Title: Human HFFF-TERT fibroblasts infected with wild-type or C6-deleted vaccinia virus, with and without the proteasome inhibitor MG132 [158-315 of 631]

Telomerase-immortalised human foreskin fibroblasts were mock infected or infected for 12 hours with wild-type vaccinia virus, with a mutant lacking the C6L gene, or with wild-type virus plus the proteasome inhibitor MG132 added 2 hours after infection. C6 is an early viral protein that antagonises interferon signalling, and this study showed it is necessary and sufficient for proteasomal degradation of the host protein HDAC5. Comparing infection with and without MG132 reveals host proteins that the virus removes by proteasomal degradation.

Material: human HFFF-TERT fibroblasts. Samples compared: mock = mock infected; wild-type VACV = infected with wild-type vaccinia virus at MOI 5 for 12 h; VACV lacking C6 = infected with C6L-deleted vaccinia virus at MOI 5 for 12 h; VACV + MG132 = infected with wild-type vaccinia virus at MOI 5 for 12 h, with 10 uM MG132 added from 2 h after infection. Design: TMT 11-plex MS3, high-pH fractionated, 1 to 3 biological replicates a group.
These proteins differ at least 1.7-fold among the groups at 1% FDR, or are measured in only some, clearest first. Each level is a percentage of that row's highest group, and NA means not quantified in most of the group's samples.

Viral late gene transcription factor 2 (OPG126) from Vaccinia virus: mock = NA, wild-type VACV = 100, VACV lacking C6 = 98, VACV + MG132 = 37; Zinc finger protein 460 (ZNF460) from Homo sapiens: mock = 46, wild-type VACV = 32, VACV lacking C6 = 33, VACV + MG132 = 100; Biglycan (BGN) from Homo sapiens: mock = 100, wild-type VACV = 35, VACV lacking C6 = 29, VACV + MG132 = 78; Testis-specific Y-encoded-like protein 4 (TSPYL4) from Homo sapiens: mock = 80, wild-type VACV = 28, VACV lacking C6 = 28, VACV + MG132 = 100; RE1-silencing transcription factor (REST) from Homo sapiens: mock = 42, wild-type VACV = 26, VACV lacking C6 = 27, VACV + MG132 = 100; Protein OPG064 (OPG064) from Vaccinia virus: mock = NA, wild-type VACV = 78, VACV lacking C6 = 100, VACV + MG132 = 37; Antiviral innate immune response effector IFIT1 (IFIT1) from Homo sapiens: mock = 100, wild-type VACV = 25, VACV lacking C6 = 28, VACV + MG132 = 88; AN1-type zinc finger protein 3 (ZFAND3) from Homo sapiens: mock = 58, wild-type VACV = 21, VACV lacking C6 = 26, VACV + MG132 = 100; Terminal nucleotidyltransferase 5A (TENT5A) from Homo sapiens: mock = 42, wild-type VACV = 30, VACV lacking C6 = 31, VACV + MG132 = 100; Nuclear receptor-interacting protein 1 (NRIP1) from Homo sapiens: mock = 44, wild-type VACV = 26, VACV lacking C6 = 31, VACV + MG132 = 100; Virion morphogenesis protein OPG132 (OPG132) from Vaccinia virus: mock = NA, wild-type VACV = 96, VACV lacking C6 = 100, VACV + MG132 = 38; Amyloid-beta precursor protein (APP) from Homo sapiens: mock = 79, wild-type VACV = 26, VACV lacking C6 = 28, VACV + MG132 = 100; Casein kinase I isoform gamma-1 (CSNK1G1) from Homo sapiens: mock = 27, wild-type VACV = 78, VACV lacking C6 = 100, VACV + MG132 = 68; Endoplasmic reticulum membrane sensor NFE2L1 (NFE2L1) from Homo sapiens: mock = 24, wild-type VACV = 25, VACV lacking C6 = 33, VACV + MG132 = 100; Protein A49R (VACWR175) from Vaccinia virus: mock = NA, wild-type VACV = 89, VACV lacking C6 = 100, VACV + MG132 = 38; Homeobox protein TGIF1 (TGIF1) from Homo sapiens: mock = 44, wild-type VACV = 29, VACV lacking C6 = 28, VACV + MG132 = 100; Metallothionein-2 (MT2A) from Homo sapiens: mock = 100, wild-type VACV = 45, VACV lacking C6 = 46, VACV + MG132 = 18; Trichoplein keratin filament-binding protein (TCHP) from Homo sapiens: mock = 71, wild-type VACV = 33, VACV lacking C6 = 42, VACV + MG132 = 100; Melanoma-associated antigen D4 (MAGED4) from Homo sapiens: mock = 45, wild-type VACV = 27, VACV lacking C6 = 30, VACV + MG132 = 100; Protein OPG056 (OPG056) from Vaccinia virus: mock = NA, wild-type VACV = 37, VACV lacking C6 = 50, VACV + MG132 = 100; Transcription factor Jun (JUN) from Homo sapiens: mock = 29, wild-type VACV = 50, VACV lacking C6 = 63, VACV + MG132 = 100; Band 4.1-like protein 5 (EPB41L5) from Homo sapiens: mock = 99, wild-type VACV = 24, VACV lacking C6 = 23, VACV + MG132 = 100; tRNA-splicing endonuclease subunit Sen34 (TSEN34) from Homo sapiens: mock = 64, wild-type VACV = 35, VACV lacking C6 = 35, VACV + MG132 = 100; Protein OPG061 (OPG061) from Vaccinia virus: mock = NA, wild-type VACV = 39, VACV lacking C6 = 39, VACV + MG132 = 100; DNA-directed RNA polymerase 7 kDa subunit (OPG090) from Vaccinia virus: mock = NA, wild-type VACV = 88, VACV lacking C6 = 100, VACV + MG132 = 39; Cellular tumor antigen p53 (TP53) from Homo sapiens: mock = 64, wild-type VACV = 34, VACV lacking C6 = 38, VACV + MG132 = 100; Mannan-binding lectin serine protease 1 (MASP1) from Homo sapiens: mock = 100, wild-type VACV = 30, VACV lacking C6 = 28, VACV + MG132 = 54; Coiled-coil-helix-coiled-coil-helix domain-containing protein 2 (CHCHD2) from Homo sapiens: mock = 100, wild-type VACV = 33, VACV lacking C6 = 25, VACV + MG132 = 39; Protein C-ets-1 (ETS1) from Homo sapiens: mock = 38, wild-type VACV = 37, VACV lacking C6 = 34, VACV + MG132 = 100; HMG box-containing protein 1 (HBP1) from Homo sapiens: mock = 40, wild-type VACV = 32, VACV lacking C6 = 35, VACV + MG132 = 100.
Cyclic AMP-dependent transcription factor ATF-6 alpha (ATF6) from Homo sapiens: mock = 49, wild-type VACV = 27, VACV lacking C6 = 26, VACV + MG132 = 100; Protein OPG070 (OPG070) from Vaccinia virus: mock = NA, wild-type VACV = 66, VACV lacking C6 = 100, VACV + MG132 = 38; NBPF family member NBPF19 (NBPF19) from Homo sapiens: mock = 41, wild-type VACV = 30, VACV lacking C6 = 27, VACV + MG132 = 100; Protein OPG068 (OPG068) from Vaccinia virus: mock = NA, wild-type VACV = 74, VACV lacking C6 = 100, VACV + MG132 = 39; Laminin subunit beta-2 (LAMB2) from Homo sapiens: mock = 68, wild-type VACV = 43, VACV lacking C6 = 35, VACV + MG132 = 100; E3 ubiquitin-protein ligase RNF6 (RNF6) from Homo sapiens: mock = 32, wild-type VACV = 24, VACV lacking C6 = 25, VACV + MG132 = 100; Virion nicking-joining enzyme (OPG042) from Vaccinia virus: mock = NA, wild-type VACV = 89, VACV lacking C6 = 100, VACV + MG132 = 39; Store-operated calcium entry-associated regulatory factor (SARAF) from Homo sapiens: mock = 51, wild-type VACV = 33, VACV lacking C6 = 36, VACV + MG132 = 100; Virion membrane protein OPG143 (OPG143) from Vaccinia virus: mock = NA, wild-type VACV = 74, VACV lacking C6 = 100, VACV + MG132 = 30; Thrombospondin-1 (THBS1) from Homo sapiens: mock = 100, wild-type VACV = 38, VACV lacking C6 = 34, VACV + MG132 = 66; Protein B17 (VACWR198) from Vaccinia virus: mock = NA, wild-type VACV = 82, VACV lacking C6 = 100, VACV + MG132 = 41; Immune evasion protein OPG047 (OPG047) from Vaccinia virus: mock = NA, wild-type VACV = 41, VACV lacking C6 = 48, VACV + MG132 = 100; Follistatin-related protein 1 (FSTL1) from Homo sapiens: mock = 100, wild-type VACV = 37, VACV lacking C6 = 33, VACV + MG132 = 60; Protein A52 (VACWR178) from Vaccinia virus: mock = NA, wild-type VACV = 41, VACV lacking C6 = 56, VACV + MG132 = 100; Pleckstrin homology-like domain family A member 2 (PHLDA2) from Homo sapiens: mock = 67, wild-type VACV = 37, VACV lacking C6 = 37, VACV + MG132 = 100; Golgin-45 (BLZF1) from Homo sapiens: mock = 44, wild-type VACV = 35, VACV lacking C6 = 34, VACV + MG132 = 100; Pre-mRNA-splicing factor SYF2 (SYF2) from Homo sapiens: mock = 52, wild-type VACV = 38, VACV lacking C6 = 37, VACV + MG132 = 100; Tyrosine-protein kinase receptor UFO (AXL) from Homo sapiens: mock = 68, wild-type VACV = 32, VACV lacking C6 = 32, VACV + MG132 = 100; Collagen alpha-1(III) chain (COL3A1) from Homo sapiens: mock = 100, wild-type VACV = 42, VACV lacking C6 = 33, VACV + MG132 = 39; Protein C10 (VACWR010) from Vaccinia virus: mock = NA, wild-type VACV = 84, VACV lacking C6 = 100, VACV + MG132 = 42; Entry-fusion complex associated protein OPG083 (OPG053) from Vaccinia virus: mock = NA, wild-type VACV = 54, VACV lacking C6 = 100, VACV + MG132 = 24; Calcipressin-1 (RCAN1) from Homo sapiens: mock = 66, wild-type VACV = 36, VACV lacking C6 = 33, VACV + MG132 = 100; Protein OPG035 (OPG035) from Vaccinia virus: mock = NA, wild-type VACV = 94, VACV lacking C6 = 100, VACV + MG132 = 40; Acyl-CoA 6-desaturase (FADS2) from Homo sapiens: mock = 89, wild-type VACV = 47, VACV lacking C6 = 35, VACV + MG132 = 100; Vascular endothelial growth factor A, long form (VEGFA) from Homo sapiens: mock = 38, wild-type VACV = 35, VACV lacking C6 = 32, VACV + MG132 = 100; E3 ubiquitin-protein ligase RNF149 (RNF149) from Homo sapiens: mock = 35, wild-type VACV = 23, VACV lacking C6 = 25, VACV + MG132 = 100; Retinoic acid receptor alpha (RARA) from Homo sapiens: mock = 57, wild-type VACV = 31, VACV lacking C6 = 35, VACV + MG132 = 100; Soluble interferon gamma receptor OPG193 (OPG193) from Vaccinia virus: mock = NA, wild-type VACV = 43, VACV lacking C6 = 46, VACV + MG132 = 100; Inhibin beta A chain (INHBA) from Homo sapiens: mock = 100, wild-type VACV = 40, VACV lacking C6 = 36, VACV + MG132 = 100; Late transcription factor 1 (OPG093) from Vaccinia virus: mock = NA, wild-type VACV = 96, VACV lacking C6 = 100, VACV + MG132 = 44.
Zinc finger HIT domain-containing protein 1 (ZNHIT1) from Homo sapiens: mock = 100, wild-type VACV = 34, VACV lacking C6 = 34, VACV + MG132 = 96; Protein A47 (VACWR173) from Vaccinia virus: mock = NA, wild-type VACV = 36, VACV lacking C6 = 49, VACV + MG132 = 100; Laminin subunit alpha-2 (LAMA2) from Homo sapiens: mock = 100, wild-type VACV = 40, VACV lacking C6 = 33, VACV + MG132 = 85; Thrombospondin-2 (THBS2) from Homo sapiens: mock = 100, wild-type VACV = 36, VACV lacking C6 = 33, VACV + MG132 = 68; Diacylglycerol kinase epsilon (DGKE) from Homo sapiens: mock = 35, wild-type VACV = 74, VACV lacking C6 = 100, VACV + MG132 = 40; Mitogen-activated protein kinase kinase kinase kinase 2 (MAP4K2) from Homo sapiens: mock = 100, wild-type VACV = 36, VACV lacking C6 = 36, VACV + MG132 = 79; Microtubule cross-linking factor 2 (MTCL2) from Homo sapiens: mock = 81, wild-type VACV = 38, VACV lacking C6 = 50, VACV + MG132 = 100; E3 ubiquitin-protein ligase RNF216 (RNF216) from Homo sapiens: mock = 58, wild-type VACV = 26, VACV lacking C6 = 31, VACV + MG132 = 100; Tax1-binding protein 1 (TAX1BP1) from Homo sapiens: mock = 47, wild-type VACV = 40, VACV lacking C6 = 39, VACV + MG132 = 100; Telomere-binding protein OPG077 (OPG077) from Vaccinia virus: mock = NA, wild-type VACV = 84, VACV lacking C6 = 100, VACV + MG132 = 45; mRNA decay activator protein ZFP36L1 (ZFP36L1) from Homo sapiens: mock = 71, wild-type VACV = 36, VACV lacking C6 = 39, VACV + MG132 = 100; E3 ubiquitin-protein ligase RNF114 (RNF114) from Homo sapiens: mock = 96, wild-type VACV = 38, VACV lacking C6 = 87, VACV + MG132 = 100; DNA packaging protein OPG160 (OPG160) from Vaccinia virus: mock = NA, wild-type VACV = 100, VACV lacking C6 = 98, VACV + MG132 = 44; NFX1-type zinc finger-containing protein 1 (ZNFX1) from Homo sapiens: mock = 82, wild-type VACV = 40, VACV lacking C6 = 40, VACV + MG132 = 100; Protein OPG200 (OPG200) from Vaccinia virus: mock = NA, wild-type VACV = 46, VACV lacking C6 = 49, VACV + MG132 = 100; Cell division cycle-associated 7-like protein (CDCA7L) from Homo sapiens: mock = 54, wild-type VACV = 34, VACV lacking C6 = 39, VACV + MG132 = 100; S-phase kinase-associated protein 2 (SKP2) from Homo sapiens: mock = 81, wild-type VACV = 39, VACV lacking C6 = 38, VACV + MG132 = 100; Virion membrane protein OPG144 precursor (OPG144) from Vaccinia virus: mock = NA, wild-type VACV = 39, VACV lacking C6 = 100, VACV + MG132 = 21; Poly [ADP-ribose] polymerase tankyrase-1 (TNKS) from Homo sapiens: mock = 49, wild-type VACV = 40, VACV lacking C6 = 41, VACV + MG132 = 100; E3 SUMO-protein ligase PIAS1 (PIAS1) from Homo sapiens: mock = 72, wild-type VACV = 35, VACV lacking C6 = 36, VACV + MG132 = 100; DNA-directed RNA polymerase II subunit RPB9 (POLR2I) from Homo sapiens: mock = 33, wild-type VACV = 86, VACV lacking C6 = 100, VACV + MG132 = 92; TLE family member 5 (TLE5) from Homo sapiens: mock = 76, wild-type VACV = 39, VACV lacking C6 = 39, VACV + MG132 = 100; CAP-Gly domain-containing linker protein 3 (CLIP3) from Homo sapiens: mock = 36, wild-type VACV = 18, VACV lacking C6 = 20, VACV + MG132 = 100; BCL-6 corepressor (BCOR) from Homo sapiens: mock = 48, wild-type VACV = 32, VACV lacking C6 = 35, VACV + MG132 = 100; Protein-lysine 6-oxidase (LOX) from Homo sapiens: mock = 88, wild-type VACV = 40, VACV lacking C6 = 38, VACV + MG132 = 100; Protein phosphatase 1 regulatory subunit 15A (PPP1R15A) from Homo sapiens: mock = 35, wild-type VACV = 34, VACV lacking C6 = 41, VACV + MG132 = 100; Viral late gene transcription factor 3 (OPG127) from Vaccinia virus: mock = NA, wild-type VACV = 46, VACV lacking C6 = 49, VACV + MG132 = 100; Protein OPG030 (OPG30) from Vaccinia virus: mock = NA, wild-type VACV = 45, VACV lacking C6 = 61, VACV + MG132 = 100; Uncharacterized protein CXorf38 (CXorf38) from Homo sapiens: mock = 47, wild-type VACV = 78, VACV lacking C6 = 100, VACV + MG132 = 39; Histone RNA hairpin-binding protein (SLBP) from Homo sapiens: mock = 41, wild-type VACV = 40, VACV lacking C6 = 39, VACV + MG132 = 100.
Tripartite motif-containing protein 5 (TRIM5) from Homo sapiens: mock = 85, wild-type VACV = 38, VACV lacking C6 = 54, VACV + MG132 = 100; 6-phosphofructo-2-kinase/fructose-2,6-bisphosphatase 3 (PFKFB3) from Homo sapiens: mock = 41, wild-type VACV = 43, VACV lacking C6 = 43, VACV + MG132 = 100; Akirin-1 (AKIRIN1) from Homo sapiens: mock = 32, wild-type VACV = 29, VACV lacking C6 = 31, VACV + MG132 = 100; Trinucleotide repeat-containing gene 18 protein (TNRC18) from Homo sapiens: mock = 66, wild-type VACV = 39, VACV lacking C6 = 53, VACV + MG132 = 100; Pleckstrin homology-like domain family A member 3 (PHLDA3) from Homo sapiens: mock = 100, wild-type VACV = 39, VACV lacking C6 = 37, VACV + MG132 = 86; Cystatin-C (CST3) from Homo sapiens: mock = 100, wild-type VACV = 29, VACV lacking C6 = 29, VACV + MG132 = 39; Protein C4 (OPG031) from Vaccinia virus: mock = NA, wild-type VACV = 56, VACV lacking C6 = 46, VACV + MG132 = 100; Box C/D snoRNA protein 1 (ZNHIT6) from Homo sapiens: mock = 57, wild-type VACV = 47, VACV lacking C6 = 40, VACV + MG132 = 100; E3 ubiquitin-protein ligase MARCHF6 (MARCHF6) from Homo sapiens: mock = 51, wild-type VACV = 37, VACV lacking C6 = 35, VACV + MG132 = 100; 72 kDa type IV collagenase (MMP2) from Homo sapiens: mock = 100, wild-type VACV = 43, VACV lacking C6 = 38, VACV + MG132 = 84; Protein OPG069 (OPG069) from Vaccinia virus: mock = NA, wild-type VACV = 71, VACV lacking C6 = 100, VACV + MG132 = 32; Cyclic AMP-responsive element-binding protein 3-like protein 2 (CREB3L2) from Homo sapiens: mock = 41, wild-type VACV = 31, VACV lacking C6 = 34, VACV + MG132 = 100; Oncostatin-M-specific receptor subunit beta (OSMR) from Homo sapiens: mock = 52, wild-type VACV = 42, VACV lacking C6 = 43, VACV + MG132 = 100; CXXC-type zinc finger protein 5 (CXXC5) from Homo sapiens: mock = 63, wild-type VACV = 35, VACV lacking C6 = 33, VACV + MG132 = 100; ATPase family AAA domain-containing protein 2 (ATAD2) from Homo sapiens: mock = 61, wild-type VACV = 38, VACV lacking C6 = 54, VACV + MG132 = 100; Protein scribble homolog (SCRIB) from Homo sapiens: mock = 91, wild-type VACV = 34, VACV lacking C6 = 37, VACV + MG132 = 100; Outer kinetochore KNL1 complex subunit KNL1 (KNL1) from Homo sapiens: mock = 27, wild-type VACV = 65, VACV lacking C6 = 100, VACV + MG132 = 37; Insulin-like growth factor-binding protein 7 (IGFBP7) from Homo sapiens: mock = 100, wild-type VACV = 44, VACV lacking C6 = 38, VACV + MG132 = 56; Inactive chemokine-binding protein (OPG001) from Vaccinia virus: mock = NA, wild-type VACV = 49, VACV lacking C6 = 63, VACV + MG132 = 100; RNA polymerase I-specific transcription initiation factor RRN3 (RRN3) from Homo sapiens: mock = 49, wild-type VACV = 38, VACV lacking C6 = 38, VACV + MG132 = 100; Glypican-1 (GPC1) from Homo sapiens: mock = 100, wild-type VACV = 33, VACV lacking C6 = 32, VACV + MG132 = 32; E3 SUMO-protein ligase CBX4 (CBX4) from Homo sapiens: mock = 66, wild-type VACV = 37, VACV lacking C6 = 43, VACV + MG132 = 100; SIN3-HDAC complex-associated factor (SINHCAF) from Homo sapiens: mock = 46, wild-type VACV = 40, VACV lacking C6 = 43, VACV + MG132 = 100; Calcium-binding and coiled-coil domain-containing protein 2 (CALCOCO2) from Homo sapiens: mock = 100, wild-type VACV = 44, VACV lacking C6 = 35, VACV + MG132 = 99; T-box transcription factor TBX3 (TBX3) from Homo sapiens: mock = 60, wild-type VACV = 42, VACV lacking C6 = 32, VACV + MG132 = 100; Thioredoxin-interacting protein (TXNIP) from Homo sapiens: mock = 77, wild-type VACV = 51, VACV lacking C6 = 42, VACV + MG132 = 100; Replication termination factor 2 (RTF2) from Homo sapiens: mock = 84, wild-type VACV = 45, VACV lacking C6 = 43, VACV + MG132 = 100; Cell cycle progression protein 1 (CCPG1) from Homo sapiens: mock = 69, wild-type VACV = 46, VACV lacking C6 = 41, VACV + MG132 = 100; DNA-(apurinic or apyrimidinic site) endonuclease 2 (APEX2) from Homo sapiens: mock = 66, wild-type VACV = 33, VACV lacking C6 = 37, VACV + MG132 = 100; Non-homologous end joining factor IFFO1 (IFFO1) from Homo sapiens: mock = 84, wild-type VACV = 41, VACV lacking C6 = 47, VACV + MG132 = 100.
E3 ubiquitin-protein ligase RNF187 (RNF187) from Homo sapiens: mock = 36, wild-type VACV = 24, VACV lacking C6 = 22, VACV + MG132 = 100; Entry-fusion complex associated protein OPG095 (OPG099) from Vaccinia virus: mock = NA, wild-type VACV = 44, VACV lacking C6 = 100, VACV + MG132 = 27; Collagen alpha-3(V) chain (COL5A3) from Homo sapiens: mock = 100, wild-type VACV = 41, VACV lacking C6 = 36, VACV + MG132 = 50; Interferon gamma receptor 1 (IFNGR1) from Homo sapiens: mock = 49, wild-type VACV = 44, VACV lacking C6 = 44, VACV + MG132 = 100; Zinc finger protein 282 (ZNF282) from Homo sapiens: mock = 46, wild-type VACV = 40, VACV lacking C6 = 38, VACV + MG132 = 100; Fibroblast growth factor receptor 1 (FGFR1) from Homo sapiens: mock = 81, wild-type VACV = 43, VACV lacking C6 = 40, VACV + MG132 = 100; Heme oxygenase 1 (HMOX1) from Homo sapiens: mock = 43, wild-type VACV = 45, VACV lacking C6 = 58, VACV + MG132 = 100; Lactadherin (MFGE8) from Homo sapiens: mock = 63, wild-type VACV = 47, VACV lacking C6 = 44, VACV + MG132 = 100; Selenoprotein S (SELENOS) from Homo sapiens: mock = 53, wild-type VACV = 46, VACV lacking C6 = 44, VACV + MG132 = 100; Lysine-rich coiled-coil protein 1 (KRCC1) from Homo sapiens: mock = 60, wild-type VACV = 41, VACV lacking C6 = 38, VACV + MG132 = 100; mRNA decay activator protein ZFP36L2 (ZFP36L2) from Homo sapiens: mock = 69, wild-type VACV = 42, VACV lacking C6 = 44, VACV + MG132 = 100; Mitogen-activated protein kinase kinase kinase 6 (MAP3K6) from Homo sapiens: mock = 79, wild-type VACV = 39, VACV lacking C6 = 60, VACV + MG132 = 100; Alpha-catulin (CTNNAL1) from Homo sapiens: mock = 64, wild-type VACV = 45, VACV lacking C6 = 44, VACV + MG132 = 100; Metalloproteinase inhibitor 2 (TIMP2) from Homo sapiens: mock = 100, wild-type VACV = 45, VACV lacking C6 = 43, VACV + MG132 = 100; Angiomotin-like protein 2 (AMOTL2) from Homo sapiens: mock = 47, wild-type VACV = 45, VACV lacking C6 = 47, VACV + MG132 = 100; Protein FosB (FOSB) from Homo sapiens: mock = 37, wild-type VACV = 53, VACV lacking C6 = 63, VACV + MG132 = 100; Protein DENND6A (DENND6A) from Homo sapiens: mock = 81, wild-type VACV = 37, VACV lacking C6 = 43, VACV + MG132 = 100; Cyclin-dependent kinases regulatory subunit 2 (CKS2) from Homo sapiens: mock = 70, wild-type VACV = 40, VACV lacking C6 = 36, VACV + MG132 = 100; Ribosomal biogenesis factor (RBIS) from Homo sapiens: mock = 68, wild-type VACV = 53, VACV lacking C6 = 45, VACV + MG132 = 100; Intermediate transcription factor 3 large subunit (OPG150) from Vaccinia virus: mock = NA, wild-type VACV = 61, VACV lacking C6 = 52, VACV + MG132 = 100; DAZ-associated protein 2 (DAZAP2) from Homo sapiens: mock = 100, wild-type VACV = 48, VACV lacking C6 = 43, VACV + MG132 = 99; Procathepsin L (CTSL) from Homo sapiens: mock = 93, wild-type VACV = 47, VACV lacking C6 = 41, VACV + MG132 = 100; AN1-type zinc finger protein 6 (ZFAND6) from Homo sapiens: mock = 64, wild-type VACV = 40, VACV lacking C6 = 40, VACV + MG132 = 100; Collagen alpha-2(VI) chain (COL6A2) from Homo sapiens: mock = 100, wild-type VACV = 49, VACV lacking C6 = 43, VACV + MG132 = 72; Next to BRCA1 gene 1 protein (NBR1) from Homo sapiens: mock = 71, wild-type VACV = 44, VACV lacking C6 = 48, VACV + MG132 = 100; Cysteine-rich secretory protein LCCL domain-containing 2 (CRISPLD2) from Homo sapiens: mock = 39, wild-type VACV = 46, VACV lacking C6 = 44, VACV + MG132 = 100; Protocadherin Fat 1 (FAT1) from Homo sapiens: mock = 66, wild-type VACV = 48, VACV lacking C6 = 46, VACV + MG132 = 100; Ephrin type-B receptor 4 (EPHB4) from Homo sapiens: mock = 100, wild-type VACV = 37, VACV lacking C6 = 41, VACV + MG132 = 99; Cyclic GMP-AMP synthase (CGAS) from Homo sapiens: mock = 59, wild-type VACV = 46, VACV lacking C6 = 47, VACV + MG132 = 100; Complement C1r subcomponent (C1R) from Homo sapiens: mock = 100, wild-type VACV = 44, VACV lacking C6 = 42, VACV + MG132 = 81.
ETS-related transcription factor Elf-1 (ELF1) from Homo sapiens: mock = 50, wild-type VACV = 46, VACV lacking C6 = 44, VACV + MG132 = 100; Leucine-rich repeat-containing protein 41 (LRRC41) from Homo sapiens: mock = 82, wild-type VACV = 49, VACV lacking C6 = 47, VACV + MG132 = 100; Lysyl oxidase homolog 3 (LOXL3) from Homo sapiens: mock = 73, wild-type VACV = 52, VACV lacking C6 = 46, VACV + MG132 = 100; Protein yippee-like 5 (YPEL5) from Homo sapiens: mock = 54, wild-type VACV = 43, VACV lacking C6 = 48, VACV + MG132 = 100; Lysine-specific demethylase 5B (KDM5B) from Homo sapiens: mock = 50, wild-type VACV = 40, VACV lacking C6 = 45, VACV + MG132 = 100; Ribonucleoside-diphosphate reductase large subunit (OPG080) from Vaccinia virus: mock = NA, wild-type VACV = 63, VACV lacking C6 = 55, VACV + MG132 = 100; Meiosis regulator and mRNA stability factor 1 (MARF1) from Homo sapiens: mock = 92, wild-type VACV = 48, VACV lacking C6 = 45, VACV + MG132 = 100; Serine/threonine-protein kinase PINK1, mitochondrial (PINK1) from Homo sapiens: mock = 34, wild-type VACV = 31, VACV lacking C6 = 43, VACV + MG132 = 100.